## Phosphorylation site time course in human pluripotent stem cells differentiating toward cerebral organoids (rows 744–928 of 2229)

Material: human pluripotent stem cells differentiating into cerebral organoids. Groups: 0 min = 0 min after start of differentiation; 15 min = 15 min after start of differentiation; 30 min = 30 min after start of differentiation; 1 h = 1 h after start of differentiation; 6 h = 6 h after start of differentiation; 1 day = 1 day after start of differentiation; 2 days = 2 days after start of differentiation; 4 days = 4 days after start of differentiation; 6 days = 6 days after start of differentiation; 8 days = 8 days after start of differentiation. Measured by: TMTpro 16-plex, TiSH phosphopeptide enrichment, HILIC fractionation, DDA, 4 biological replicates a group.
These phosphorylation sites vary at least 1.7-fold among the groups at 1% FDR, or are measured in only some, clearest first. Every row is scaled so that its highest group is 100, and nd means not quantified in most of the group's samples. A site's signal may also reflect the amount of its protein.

gene name,site,accession,protein,0 min,15 min,30 min,1 h,6 h,1 day,2 days,4 days,6 days,8 days
TNIK,S707,Q9UKE5,TRAF2 and NCK-interacting protein kinase,100,99,99,100,94,81,57,45,45,54
RRP1B,S706,Q14684,Ribosomal RNA processing protein 1 homolog B,100,93,93,88,94,83,74,56,54,49
NAV2,S1241,A0A0A0MTL4,Neuron navigator 2,90,95,100,98,91,83,53,45,41,41
HTATSF1,S579,O43719,17S U2 SnRNP complex component HTATSF1,53,55,56,54,55,59,69,93,99,100
ZNF687,S1106,Q8N1G0,Zinc finger protein 687,93,94,100,98,88,81,82,66,59,48
LSR,S556,Q86X29,Lipolysis-stimulated lipoprotein receptor,94,92,93,95,100,79,56,45,44,39
MAP9,S79,Q49MG5,Microtubule-associated protein 9,47,47,53,48,46,55,52,73,85,100
CD2AP,S510,Q9Y5K6,CD2-associated protein,95,99,99,100,98,96,85,65,55,53
SEC23IP,S728,Q9Y6Y8,SEC23-interacting protein,100,96,90,81,95,87,78,55,49,47
C6orf132,T68,Q5T0Z8,Uncharacterized protein C6orf132,92,88,95,100,88,73,44,41,41,42
PTPN2,S304,P17706,Tyrosine-protein phosphatase non-receptor type 2,94,96,96,96,100,96,91,66,50,46
EPB41,S188,P11171,Protein 4.1,50,45,43,44,48,51,58,91,100,99
MAP3K7,S389,O43318,Mitogen-activated protein kinase kinase kinase 7,42,44,45,48,46,58,74,91,100,83
CARMIL1,S1315,Q5VZK9,F-actin-uncapping protein LRRC16A,94,100,96,94,96,87,73,58,54,59
MTCL1,S87,Q9Y4B5,Microtubule cross-linking factor 1,96,93,89,89,100,99,85,60,54,52
RIF1,S1616,Q5UIP0,Telomere-associated protein RIF1,100,84,82,87,80,69,74,35,37,34
MAP7D3,S441,Q8IWC1,MAP7 domain-containing protein 3,94,95,90,90,94,100,85,61,58,54
TJP2,S415,Q9UDY2,Tight junction protein 2,97,96,95,97,100,76,62,51,48,46
ZNF618,S354,Q5T7W0,Zinc finger protein 618,53,52,51,50,54,64,78,91,89,100
RPL18,T158,Q07020,60S ribosomal protein L18,100,97,94,82,90,77,68,53,49,39
MAP1B,S1443,P46821,Microtubule-associated protein 1B,47,46,48,50,47,53,60,69,92,100
FNBP1L,S295,Q5T0N5,Formin-binding protein 1-like,94,100,100,98,92,83,77,64,53,54
MTDH,S298,Q86UE4,Protein LYRIC,36,31,30,32,36,36,35,55,100,49
POLA2,T130,Q14181,DNA polymerase alpha subunit B,87,86,90,100,78,82,77,58,54,44
TP53BP1,S294,Q12888,TP53-binding protein 1,46,49,50,50,50,60,57,90,91,100
MAP1A,S667,P78559,Microtubule-associated protein 1A,42,42,42,41,44,52,53,59,72,100
SHROOM3,S910,Q8TF72,Protein Shroom3,46,47,49,49,49,52,59,78,90,100
PEX10,S261,O60683,Peroxisome biogenesis factor 10,43,45,45,49,44,47,66,85,100,81
MAP1B,S1779,P46821,Microtubule-associated protein 1B,38,38,39,36,38,43,61,69,72,100
BEND3,S164,Q5T5X7,BEN domain-containing protein 3,100,97,97,100,98,90,78,59,52,52
PDCD4,S457,Q53EL6,Programmed cell death protein 4,39,38,36,35,38,41,45,73,82,100
DNMT3B,S82,Q9UBC3,DNA (cytosine-5)-methyltransferase 3B,100,96,100,98,94,73,62,56,50,51
VGLL4,S262,Q14135,Transcription cofactor vestigial-like protein 4,41,44,42,42,45,60,68,78,90,100
TBC1D10B,S687,Q4KMP7,TBC1 domain family member 10B,44,47,50,45,47,56,79,100,79,78
DMXL2,S434,Q8TDJ6,DmX-like protein 2,39,40,41,42,49,61,71,95,100,100
BPTF,S763,Q12830,Nucleosome-remodeling factor subunit BPTF,97,99,99,94,97,100,95,68,57,53
TGOLN2,S298,O43493,Trans-Golgi network integral membrane protein 2,93,97,97,100,97,86,60,45,39,45
SIK2,S534,Q9H0K1,Serine/threonine-protein kinase SIK2,44,38,36,41,47,59,72,73,72,100
SYNRG,S752,Q9UMZ2,Synergin gamma,44,38,40,42,41,45,53,80,100,62
ZC3HAV1,S378,Q7Z2W4,Zinc finger CCCH-type antiviral protein 1,89,100,97,96,92,72,56,44,48,47
CARMIL1,S1094,Q5VZK9,F-actin-uncapping protein LRRC16A,100,100,100,98,91,88,70,52,50,54
MKI67,S1071,P46013,Proliferation marker protein Ki-67,98,91,94,86,92,93,100,58,44,47
MAP1B,S1262,P46821,Microtubule-associated protein 1B,45,45,47,48,46,52,56,83,85,100
CRYBG1,S258,Q9Y4K1,Beta/gamma crystallin domain-containing protein 1,75,92,96,100,76,53,30,30,27,26
SALL1,S1198,Q9NSC2,Sal-like protein 1,86,93,94,100,96,89,83,60,48,40
PPP1R18,S145,Q6NYC8,Phostensin,48,51,52,51,50,57,69,89,95,100
SLC16A1,S213,P53985,Monocarboxylate transporter 1,100,95,96,100,97,81,66,49,44,31
ZNF219,S698,Q9P2Y4,Zinc finger protein 219,55,53,53,53,58,65,86,100,100,98
NOLC1,S508,Q14978,Nucleolar and coiled-body phosphoprotein 1,100,99,94,75,87,74,80,45,42,39
PPA2,S317,Q9H2U2,"Inorganic pyrophosphatase 2, mitochondrial",50,53,52,51,51,59,62,84,93,100
IRF2BP2,S175,Q7Z5L9,Interferon regulatory factor 2-binding protein 2,52,52,52,52,53,54,53,60,86,100
SIK3,S626,Q9Y2K2,Serine/threonine-protein kinase SIK3,42,42,44,54,36,46,100,89,80,89
LUZP1,T958,Q86V48,Leucine zipper protein 1,40,49,50,49,48,52,52,69,89,100
DENND4B,S736,O75064,DENN domain-containing protein 4B,80,85,85,81,75,64,47,47,74,100
ATP5IF1,S63,Q9UII2,"ATPase inhibitor, mitochondrial",100,94,95,96,92,86,58,40,39,41
NMT2,S38,O60551,Glycylpeptide N-tetradecanoyltransferase 2,49,49,48,47,50,63,68,91,96,100
CHEK1,S286,O14757,Serine/threonine-protein kinase Chk1,96,92,87,89,100,93,92,56,54,49
TCEAL3,S121,Q969E4,Transcription elongation factor A protein-like 3,42,39,40,40,42,47,54,80,83,100
EPB41,S92,P11171,Protein 4.1,26,28,29,29,28,42,59,74,100,97
CLDN12,S231,P56749,Claudin-12,49,57,61,59,54,65,71,100,93,86
PDXDC1,S722,Q6P996,Pyridoxal-dependent decarboxylase domain-containing protein 1,94,89,91,100,94,98,85,56,57,49
TJP1,T363,Q07157,Tight junction protein ZO-1,93,100,98,89,88,95,96,62,54,50
SLC35C1,S353,Q96A29,GDP-fucose transporter 1,43,44,42,43,43,38,30,35,52,100
SIPA1,S55,Q96FS4,Signal-induced proliferation-associated protein 1,46,43,45,49,46,46,59,87,100,79
MAP2K6,T28,P52564,Dual specificity mitogen-activated protein kinase kinase 6,52,54,51,53,56,63,81,100,93,97
ABCC4,T646,O15439,ATP-binding cassette sub-family C member 4,53,54,52,53,55,63,70,70,81,100
DCP1A,S525,Q9NPI6,mRNA-decapping enzyme 1A,56,53,54,56,58,61,70,82,94,100
L1RE1,S18,Q9UN81,LINE-1 retrotransposable element ORF1 protein,100,97,96,96,98,86,70,52,42,40
CEBPZ,S629,Q03701,CCAAT/enhancer-binding protein zeta,100,97,100,100,98,83,75,66,59,54
RALGPS2,S422,Q86X27,Ras-specific guanine nucleotide-releasing factor RalGPS2,93,99,100,99,91,76,50,49,50,55
SLC35F2,S371,Q8IXU6,Solute carrier family 35 member F2,92,89,89,86,100,85,63,47,49,41
ZNF316,S112,A6NFI3,Zinc finger protein 316,48,49,48,49,47,49,57,81,91,100
CCNF,S577,P41002,Cyclin-F,84,91,98,95,91,100,88,60,49,43
EPHA4,S887,P54764,Ephrin type-A receptor 4,75,78,81,79,73,100,82,39,35,31
RB1,S807,P06400,Retinoblastoma-associated protein,38,43,43,42,45,53,68,98,100,91
CRACD,S1042,Q6ZU35,Capping protein-inhibiting regulator of actin dynamics,41,42,45,44,43,57,58,68,72,100
MAP4,S787,P27816,Microtubule-associated protein,91,96,100,93,91,72,56,41,42,45
NAP1L1,T62,P55209,Nucleosome assembly protein 1-like 1,52,49,52,50,58,60,77,84,89,100
PHC1,S669,P78364,Polyhomeotic-like protein 1,100,95,93,92,97,80,69,63,56,55
TNS3,S941,Q68CZ2,Tensin-3,42,38,40,38,40,46,57,70,100,75
CBARP,S621,Q8N350,Voltage-dependent calcium channel beta subunit-associated regulatory protein,35,34,38,39,36,42,54,66,100,95
ZKSCAN8,S177,Q15776,Zinc finger protein with KRAB and SCAN domains 8,41,43,42,43,43,52,49,84,92,100
MAP7,S335,Q14244,Ensconsin,94,97,98,96,100,72,62,52,46,52
CLGN,S554,O14967,Calmegin,31,33,30,31,31,41,48,89,92,100
OGFR,S315,Q9NZT2,Opioid growth factor receptor,43,42,41,43,45,48,53,64,75,100
USP5,T623,P45974,Ubiquitin carboxyl-terminal hydrolase 5,42,41,42,39,39,38,32,55,65,100
SH3BP5L,S378,Q7L8J4,SH3 domain-binding protein 5-like,47,49,49,47,52,60,73,77,88,100
SIPA1L1,S1270,O43166,Signal-induced proliferation-associated 1-like protein 1,94,95,100,96,89,80,68,58,52,54
MKI67,S859,P46013,Proliferation marker protein Ki-67,86,97,100,96,87,85,78,56,46,43
EPB41,S684,P11171,Protein 4.1,17,18,17,17,16,31,24,38,83,100
XPR1,T690,Q9UBH6,Solute carrier family 53 member 1,47,50,48,54,53,56,63,81,90,100
FOXK1,S101,P85037,Forkhead box protein K1,45,41,44,43,49,54,66,91,100,90
TPRN,S188,Q4KMQ1,Taperin,91,89,92,99,100,72,50,43,47,57
BEND3,S93,Q5T5X7,BEN domain-containing protein 3,97,97,84,100,71,69,65,33,33,32
GJA1,S306,P17302,Gap junction alpha-1 protein,41,45,44,44,51,41,34,57,92,100
PARD3,S840,Q8TEW0,Partitioning defective 3 homolog,99,97,100,95,91,87,76,52,44,40
PEX1,S1211,O43933,Peroxisomal ATPase PEX1,100,98,99,99,93,77,64,55,55,50
JMJD1C,S876,A0A1W2PNZ9,Probable JmjC domain-containing histone demethylation protein 2C,100,95,96,92,95,81,73,60,57,53
TNIK,S680,Q9UKE5,TRAF2 and NCK-interacting protein kinase,94,97,98,100,93,75,56,48,49,55
LSG1,S340,Q9H089,Large subunit GTPase 1 homolog,94,96,100,80,83,85,67,59,50,37
KIF11,T926,P52732,Kinesin-like protein KIF11,87,96,100,99,89,79,74,58,54,48
MAP7,S317,Q14244,Ensconsin,86,91,91,100,79,57,48,42,43,46
GOLM1,S360,Q8NBJ4,Golgi membrane protein 1,98,96,100,97,89,89,68,55,62,61
SYT6,T164,Q5T7P8,Synaptotagmin-6,88,88,86,100,78,58,47,27,28,31
XKR7,T558,Q5GH72,XK-related protein 7,32,29,29,29,27,24,20,32,56,100
CDC25A,S293,P30304,M-phase inducer phosphatase 1,81,90,81,69,100,89,93,59,55,42
CCDC86,S58,Q9H6F5,Coiled-coil domain-containing protein 86,98,99,100,99,100,85,74,67,62,51
CNKSR2,S325,Q8WXI2,Connector enhancer of kinase suppressor of ras 2,95,100,97,96,85,77,75,54,49,47
CSDC2,S47,Q9Y534,Cold shock domain-containing protein C2,45,45,47,44,45,42,43,50,75,100
PHLDB1,S563,Q86UU1,Pleckstrin homology-like domain family B member 1,48,47,48,49,46,54,60,78,91,100
HECTD1,S1571,Q9ULT8,E3 ubiquitin-protein ligase HECTD1,87,90,94,100,73,54,46,50,60,62
BUB1,S596,O43683,Mitotic checkpoint serine/threonine-protein kinase BUB1,100,93,98,96,87,66,55,55,53,45
FGFR3,S408,P22607,Fibroblast growth factor receptor 3,97,100,98,93,88,61,49,43,54,66
RBMX,S88,P38159,"RNA-binding motif protein, X chromosome",53,55,55,58,65,67,75,87,87,100
SIN3A,S1112,Q96ST3,Paired amphipathic helix protein Sin3a,54,54,55,51,54,64,77,91,95,100
CAP1,S34,Q01518,Adenylyl cyclase-associated protein 1,98,99,100,95,92,82,78,57,56,51
RRBP1,S573,Q9P2E9,Ribosome-binding protein 1,100,98,98,99,89,83,82,57,47,43
EPB41L3,T462,Q9Y2J2,Band 4.1-like protein 3,46,51,52,50,46,36,29,26,47,100
MAGI1,T1365,Q96QZ7,"Membrane-associated guanylate kinase, WW and PDZ domain-containing protein 1",99,99,99,100,99,93,72,49,60,60
SMARCC1,T398,Q92922,SWI/SNF complex subunit SMARCC1,98,99,97,95,99,100,95,79,62,49
SH3BP4,S248,Q9P0V3,SH3 domain-binding protein 4,99,92,99,98,100,89,66,44,47,45
BSG,S367,P35613,Basigin,92,89,88,88,100,89,59,48,45,40
FYTTD1,S23,Q96QD9,UAP56-interacting factor,48,49,52,49,49,51,66,94,95,100
ERCC6L,S1069,Q2NKX8,DNA excision repair protein ERCC-6-like,90,91,92,94,95,99,100,75,61,53
FAM169A,S399,Q9Y6X4,Soluble lamin-associated protein of 75 kDa,97,97,96,100,90,73,67,55,54,61
ATP2B1,S1178,P20020,Plasma membrane calcium-transporting ATPase 1,49,46,47,46,48,61,82,100,95,92
KIF7,S895,Q2M1P5,Kinesin-like protein KIF7,55,50,54,56,54,63,85,100,96,95
FOXO1,S470,Q12778,Forkhead box protein O1,100,95,98,99,89,72,58,60,56,54
CLK2,S50,P49760,Dual specificity protein kinase CLK2,98,98,100,99,85,77,69,54,53,49
ZNF48,S464,Q96MX3,Zinc finger protein 48,89,90,91,89,94,100,97,72,55,47
IRS4,S1231,O14654,Insulin receptor substrate 4,43,46,48,44,48,64,72,82,88,100
MAP7D3,S461,Q8IWC1,MAP7 domain-containing protein 3,92,88,82,87,100,90,79,55,50,50
CARMIL1,S1254,Q5VZK9,F-actin-uncapping protein LRRC16A,100,93,94,98,85,80,67,55,48,52
ENAH,S508,Q8N8S7,Protein enabled homolog,80,84,80,77,85,70,100,39,28,33
NAV2,S1296,A0A0A0MTL4,Neuron navigator 2,100,98,99,98,93,84,62,44,40,41
SUCO,S1081,Q9UBS9,SUN domain-containing ossification factor,54,53,53,49,50,46,50,85,100,85
SHC1,S139,P29353,SHC-transforming protein 1,43,37,39,42,38,47,52,69,97,100
PRKACA,S339,P17612,cAMP-dependent protein kinase catalytic subunit alpha,44,45,42,41,42,41,62,69,91,100
VGLL4,S52,Q14135,Transcription cofactor vestigial-like protein 4,51,51,51,51,52,64,72,83,93,100
ZNF711,T221,Q9Y462,Zinc finger protein 711,48,48,50,51,53,50,52,66,87,100
PKP4,S290,Q99569,Plakophilin-4,36,39,39,40,37,42,58,69,92,100
PALM,T141,O75781,Paralemmin-1,41,36,38,37,39,41,60,61,87,100
RSL1D1,S443,O76021,Ribosomal L1 domain-containing protein 1,100,92,80,76,94,87,87,43,50,34
WDR43,S590,Q15061,WD repeat-containing protein 43,98,100,98,96,96,91,82,72,66,57
MAP1B,S1016,P46821,Microtubule-associated protein 1B,28,29,28,28,31,40,41,75,78,100
SGO1,S256,Q5FBB7,Shugoshin 1,97,100,96,93,92,89,85,67,57,48
AKAP12,S371,Q02952,A-kinase anchor protein 12,56,57,58,60,66,82,94,99,100,78
WIPI2,S413,Q9Y4P8,WD repeat domain phosphoinositide-interacting protein 2,52,55,61,56,58,57,74,87,97,100
NPM1,S254,P06748,Nucleophosmin,100,98,100,91,99,96,84,66,61,54
LARP4,S647,Q71RC2,La-related protein 4,98,100,99,98,96,87,75,61,59,52
TNS3,S776,Q68CZ2,Tensin-3,42,40,42,45,47,55,61,89,100,97
PRKAA2,S481,A0A087WXX9,5'-AMP-activated protein kinase catalytic subunit alpha-2,45,46,48,50,49,51,65,81,79,100
WDR43,S431,Q15061,WD repeat-containing protein 43,100,94,89,100,96,78,94,51,46,40
AUTS2,S820,Q8WXX7,Autism susceptibility gene 2 protein,85,100,89,67,90,86,88,42,36,50
BCAS3,S869,Q9H6U6,Breast carcinoma-amplified sequence 3,51,57,54,55,53,54,64,93,94,100
KIF1C,S1033,O43896,Kinesin-like protein KIF1C,55,53,55,59,59,66,75,83,85,100
NRCAM,S1226,Q92823,Neuronal cell adhesion molecule,35,37,36,33,39,58,84,100,63,57
SPIRE1,T509,Q08AE8,Protein spire homolog 1,53,52,56,56,54,57,62,75,86,100
MINK1,S535,Q8N4C8,Misshapen-like kinase 1,100,86,77,82,98,84,66,46,45,49
PPP2R5C,S526,H0YJ75,Serine/threonine-protein phosphatase 2A 56 kDa regulatory subunit gamma isoform,37,40,44,44,38,42,54,75,94,100
DPYSL3,S259,Q14195,Dihydropyrimidinase-related protein 3,95,97,97,100,100,93,75,60,50,60
CTNND2,S276,Q9UQB3,Catenin delta-2,53,57,59,57,54,55,53,68,83,100
NAV2,S1036,A0A0A0MTL4,Neuron navigator 2,100,89,94,95,99,80,59,45,46,53
WWC3,S1051,Q9ULE0,Protein WWC3,48,45,50,51,48,52,59,75,88,100
ZMYND8,S547,Q9ULU4,MYND-type zinc finger-containing chromatin reader ZMYND8,98,93,95,100,96,92,78,67,57,54
SVIL,S221,O95425,Supervillin,44,46,47,44,44,48,47,68,87,100
BPTF,S1231,Q12830,Nucleosome-remodeling factor subunit BPTF,95,97,100,94,95,98,95,69,59,55
MKI67,S2828,P46013,Proliferation marker protein Ki-67,88,92,92,93,91,100,89,60,50,55
CENPV,S45,Q7Z7K6,Centromere protein V,56,52,52,61,58,60,85,92,99,100
CARMIL1,S1360,Q5VZK9,F-actin-uncapping protein LRRC16A,97,100,99,99,93,83,72,58,53,53
BPTF,S1300,Q12830,Nucleosome-remodeling factor subunit BPTF,100,100,95,94,98,90,81,66,56,50
ANKRD17,S1940,O75179,Ankyrin repeat domain-containing protein 17,100,82,75,87,91,91,90,40,37,43
PRKD1,S205,Q15139,Serine/threonine-protein kinase D1,49,49,50,53,50,60,72,94,100,93
L1RE1,T203,Q9UN81,LINE-1 retrotransposable element ORF1 protein,100,97,97,98,96,91,82,66,53,52
AFDN,T249,P55196,Afadin,93,93,95,91,100,86,74,57,54,59
ZNF219,S114,Q9P2Y4,Zinc finger protein 219,40,43,36,39,46,56,50,86,100,93
PLEKHG3,S488,A1L390,Pleckstrin homology domain-containing family G member 3,73,76,75,75,76,90,100,81,66,47
SH3BP4,S246,Q9P0V3,SH3 domain-binding protein 4,96,96,92,88,100,87,61,39,40,43
FAM169A,S447,Q9Y6X4,Soluble lamin-associated protein of 75 kDa,100,96,100,98,95,82,65,59,55,66
MAP4,T571,P27816,Microtubule-associated protein,100,98,98,91,99,89,77,59,57,60
PALM,S116,O75781,Paralemmin-1,31,34,31,28,34,39,47,62,62,100
SEMA6A,T932,Q9H2E6,Semaphorin-6A,100,91,73,83,85,73,40,32,53,66
AGAP3,S538,Q96P47,"Arf-GAP with GTPase, ANK repeat and PH domain-containing protein 3",51,48,49,47,49,53,58,67,82,100
POMT2,S41,Q9UKY4,Protein O-mannosyl-transferase 2,36,35,40,39,38,46,50,70,81,100
SORBS1,S350,Q9BX66,Sorbin and SH3 domain-containing protein 1,100,96,97,93,94,80,67,50,48,45